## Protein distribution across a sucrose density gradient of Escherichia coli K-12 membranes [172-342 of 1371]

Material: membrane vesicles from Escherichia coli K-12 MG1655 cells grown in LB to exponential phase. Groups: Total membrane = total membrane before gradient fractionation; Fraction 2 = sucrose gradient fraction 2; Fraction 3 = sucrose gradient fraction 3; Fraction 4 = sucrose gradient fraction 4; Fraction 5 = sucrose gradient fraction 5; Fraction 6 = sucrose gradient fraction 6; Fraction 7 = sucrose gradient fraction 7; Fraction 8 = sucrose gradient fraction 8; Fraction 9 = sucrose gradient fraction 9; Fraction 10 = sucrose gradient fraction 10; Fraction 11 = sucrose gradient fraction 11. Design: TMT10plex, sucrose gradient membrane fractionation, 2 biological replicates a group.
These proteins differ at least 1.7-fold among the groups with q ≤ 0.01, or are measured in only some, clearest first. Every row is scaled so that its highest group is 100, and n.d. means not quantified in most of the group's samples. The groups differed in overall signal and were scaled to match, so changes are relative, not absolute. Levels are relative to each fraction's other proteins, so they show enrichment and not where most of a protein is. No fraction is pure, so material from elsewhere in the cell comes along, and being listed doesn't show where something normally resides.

symbol,Total membrane,Fraction 2,Fraction 3,Fraction 4,Fraction 5,Fraction 6,Fraction 7,Fraction 8,Fraction 9,Fraction 10,Fraction 11
infA,55,100,45,26,29,30,37,49,48,51,53
yqjD,42,46,60,100,51,33,27,17,17,27,30
hdeD,16,87,100,77,51,22,17,15,12,19,19
cspE,55,25,25,17,18,24,40,61,68,74,100
dmsB,55,62,78,100,76,58,46,30,23,28,37
glnS,32,100,42,24,24,26,29,34,37,39,53
rnr,27,100,40,20,19,21,24,33,38,41,39
rhlB,34,100,59,33,26,26,32,36,34,33,34
rlmL,28,100,40,24,22,22,26,32,37,43,42
glgA,31,16,11,13,14,17,20,34,53,68,100
ndh,45,51,79,100,74,50,35,23,23,32,34
waaU,43,68,96,100,70,46,35,22,17,24,28
fepA,46,16,16,29,36,46,62,92,100,94,68
rpmG,75,18,27,47,57,71,89,100,98,96,89
wbbK,55,58,85,100,83,59,44,29,25,32,38
gpr,24,100,40,18,17,19,21,24,30,29,34
topA,32,100,44,27,25,26,29,35,37,44,63
sdhA,50,54,82,100,77,56,43,26,23,33,34
galP,47,67,84,100,69,54,43,24,22,32,34
dadA,44,100,95,68,45,38,37,38,31,36,49
frr,43,31,23,28,31,37,40,52,58,62,100
psd,49,37,79,100,81,56,39,22,22,31,35
uidC,54,21,22,38,44,54,67,95,100,99,72
rlmM,32,100,41,23,21,24,28,36,35,36,58
nuoB,64,65,83,100,82,61,49,37,31,39,43
pepA,26,100,47,21,19,19,19,21,22,28,44
yjbB,31,59,96,100,58,39,27,17,18,24,26
proQ,25,100,38,14,13,14,18,24,26,29,34
aas,49,45,79,100,80,55,39,25,23,32,34
hfq,65,100,28,22,23,26,45,68,77,71,65
ycbZ,58,73,90,100,80,54,40,28,23,31,38
nuoI,57,67,95,100,81,61,49,31,28,37,41
plsC,55,60,80,100,87,64,46,27,24,35,38
htpX,51,44,71,100,76,55,39,23,22,30,31
lhgD,50,72,92,100,78,56,43,30,28,39,45
yffS,28,53,30,25,23,28,29,33,43,49,100
deaD,35,100,40,23,24,27,36,49,53,49,52
mscK,52,58,88,100,80,62,46,29,26,34,36
rplI,40,100,47,26,25,25,31,39,41,44,48
ftsH,48,38,78,100,76,59,41,28,25,34,35
ubiB,48,46,77,100,79,56,39,23,23,31,34
rluC,31,100,39,20,20,22,29,42,50,49,50
fadI,53,69,86,100,79,58,43,27,26,39,42
galU,64,33,26,38,44,52,74,100,93,68,66
rhmD,40,79,100,100,68,50,43,26,23,31,32
yrbL,43,80,100,96,72,53,37,25,24,34,38
mdlB,48,63,89,100,79,61,44,30,28,35,38
lptA,65,20,24,45,57,70,98,100,84,78,65
rsmB,24,100,41,20,19,22,23,28,27,30,40
tatC,48,50,100,100,89,64,41,26,22,34,32
rpsF,47,100,33,26,31,31,38,52,57,59,52
corA,51,60,86,100,81,61,43,28,24,34,37
cyoE,37,65,97,100,66,50,38,26,26,30,37
secA,43,100,84,57,42,35,35,33,33,35,37
rplC,32,100,39,24,22,22,27,35,37,38,41
clsA,53,51,84,100,82,61,44,29,28,37,48
focA,50,56,87,100,78,60,48,28,27,34,32
hemY,46,47,80,100,75,53,38,25,24,31,37
thrP,51,63,85,100,77,57,46,31,26,42,37
yfbS,54,55,88,100,83,58,46,29,27,40,39
atpI,50,79,89,100,92,66,50,31,29,40,47
xseA,22,41,24,21,20,19,19,22,27,40,100
bamE,62,16,19,30,40,55,73,100,95,83,65
rlmB,32,100,45,22,21,19,27,37,43,48,67
ybaL,49,52,83,100,83,57,40,27,26,36,36
fabA,58,37,32,37,42,55,73,84,89,84,100
hflK,55,40,77,100,84,65,48,29,28,39,37
ptsG,54,64,91,100,78,59,48,34,30,38,44
secY,56,63,93,100,84,62,46,30,28,39,40
tsgA,42,78,88,100,73,58,51,33,30,45,49
yqeG,47,72,96,100,77,53,45,30,27,38,35
lldD,57,57,87,100,82,62,44,26,26,35,36
yihG,42,57,85,100,71,51,34,21,28,34,44
mgtA,51,56,83,100,79,58,44,30,27,38,37
ybjT,55,55,85,100,84,59,44,29,27,44,36
sdhB,61,49,71,100,80,67,49,30,25,35,37
betA,47,82,100,89,56,38,38,28,31,40,42
rpsH,36,100,49,36,34,33,37,41,42,42,49
glpT,46,60,81,100,74,54,43,31,29,37,38
atpB,45,62,92,100,70,55,39,22,23,32,34
djlA,52,56,76,100,85,63,44,30,27,39,41
waaY,56,83,100,99,79,57,47,33,28,36,42
ydhV,47,42,48,100,56,36,43,21,17,24,10
nrdB,73,37,28,37,45,56,75,100,93,67,55
rdsA,30,100,51,20,18,18,19,21,25,35,47
erfK,62,30,23,42,54,63,74,94,99,100,79
nfsB,30,18,19,15,22,23,26,34,48,70,100
rsxG,58,53,81,100,84,62,49,32,26,38,37
fadJ,51,62,87,100,81,59,40,27,28,39,39
rpsA,45,100,48,28,28,33,43,57,59,53,55
yajR,49,61,85,100,77,60,45,26,23,33,35
wbbI,48,61,86,100,64,52,40,29,24,32,36
fadE,47,52,78,100,77,54,39,26,28,38,36
mdoG,32,100,43,31,31,29,27,27,29,32,33
adeP,42,76,78,100,71,51,45,25,20,35,32
pgsA,38,55,80,100,56,54,34,16,16,31,33
hflC,52,39,81,100,82,63,47,28,26,36,36
secD,57,67,91,100,80,61,49,33,30,40,42
ylaC,52,65,84,100,79,61,48,36,27,41,45
mscM,52,62,85,100,76,59,48,31,29,37,40
yhfK,54,50,84,100,81,61,44,25,27,35,34
mscS,52,56,93,100,84,66,48,32,28,37,39
mdlA,53,61,85,100,83,60,44,29,30,41,37
ybbO,51,51,83,100,82,56,41,27,25,35,35
cobS,50,53,78,100,73,51,40,26,27,36,35
yhaH,65,58,85,96,100,72,55,33,28,38,42
narZ,54,63,87,100,82,63,47,32,35,45,46
mtlA,50,57,82,100,81,60,44,29,27,36,40
ubiA,47,59,89,100,79,57,44,29,26,34,34
hprS,52,59,89,100,83,63,49,35,31,45,43
narH,54,53,84,100,84,62,47,30,27,36,36
rhlE,36,100,43,29,28,30,36,49,53,49,47
murG,53,60,87,100,80,59,45,32,29,36,40
asnA,67,41,35,48,54,62,79,100,92,68,63
wbbH,49,56,95,100,79,61,53,33,28,37,34
cyoB,51,69,90,100,74,61,50,33,27,37,37
mdoH,51,60,90,100,80,61,44,30,28,37,37
nuoC,53,73,96,100,77,59,46,31,30,42,39
yhiM,46,66,91,100,77,59,47,32,27,38,38
manZ,56,66,91,100,78,61,51,33,31,40,41
nuoJ,49,70,100,100,74,62,49,29,27,31,31
waaA,51,59,93,100,83,61,47,30,29,38,39
aceB,23,12,8,12,12,15,17,22,31,49,100
nhaA,46,78,94,100,75,52,43,33,28,36,39
rnc,41,100,57,38,35,35,38,46,42,43,51
lolC,54,52,77,100,76,61,50,32,29,39,37
yeeA,46,52,83,100,74,55,41,26,28,39,35
lpxT,55,65,95,100,84,67,56,36,34,42,42
hybA,65,62,85,100,85,65,51,38,30,33,36
yfcA,50,64,82,100,79,58,49,28,22,31,37
accA,42,100,51,37,32,34,35,41,43,42,45
btsT,48,70,97,100,79,60,47,34,29,38,38
fieF,58,51,79,100,89,71,53,33,27,42,43
rseP,49,62,81,100,77,57,45,29,27,36,37
pdeB,53,69,97,100,81,60,45,31,29,39,41
deoC,82,41,31,48,60,68,78,84,92,100,97
yojI,56,55,84,100,88,69,48,29,29,40,43
lpxM,55,62,92,100,81,61,45,29,31,39,39
msbA,52,59,86,100,81,60,45,29,27,37,38
nfrB,52,59,86,100,80,61,45,34,31,48,46
dsbD,54,67,91,100,80,62,46,30,28,37,39
pyrG,58,40,31,36,39,48,69,100,93,68,69
dcuS,45,66,95,100,77,55,43,28,27,35,36
atoS,47,47,83,100,73,56,43,30,33,41,45
glpD,47,82,100,88,63,50,42,33,31,46,41
fdnH,47,43,67,100,75,58,42,29,28,39,35
mlaD,71,45,74,100,89,72,59,38,32,40,43
ynaI,44,67,85,100,78,55,40,27,27,34,43
uraA,46,66,90,100,72,54,50,33,28,36,36
icd,65,49,37,42,46,56,78,97,100,82,90
ytjB,52,57,88,100,86,66,48,29,27,39,41
gltP,54,59,85,100,85,64,48,28,28,38,41
infC,47,100,41,31,33,36,40,44,45,52,64
fdoI,43,79,97,100,76,51,44,37,31,41,58
queA,71,40,32,40,48,65,77,100,95,73,64
tcyP,62,65,93,100,85,67,59,39,33,46,45
fruA,50,57,83,100,75,60,45,34,29,37,39
yfjD,48,66,89,100,79,58,41,32,32,40,41
cadB,51,69,88,100,78,63,50,35,29,41,40
selB,38,100,46,31,28,31,39,51,55,46,54
ispH,52,35,25,36,38,45,63,100,82,70,94
zntA,52,57,86,100,82,62,47,30,28,37,37
rplU,62,79,34,49,61,75,81,90,100,99,89
lptF,50,67,85,100,79,60,47,32,27,39,39
waaP,50,81,93,100,74,55,45,31,30,38,39
copA,52,63,88,100,79,62,48,33,30,39,38
nirC,53,67,94,100,79,60,52,31,26,37,39
dacB,57,56,79,100,87,68,50,33,28,37,41
srlE,55,59,89,100,82,63,48,32,28,36,39
bfr,70,93,100,42,27,14,22,19,19,33,54
smpB,44,100,39,28,30,36,44,54,49,50,62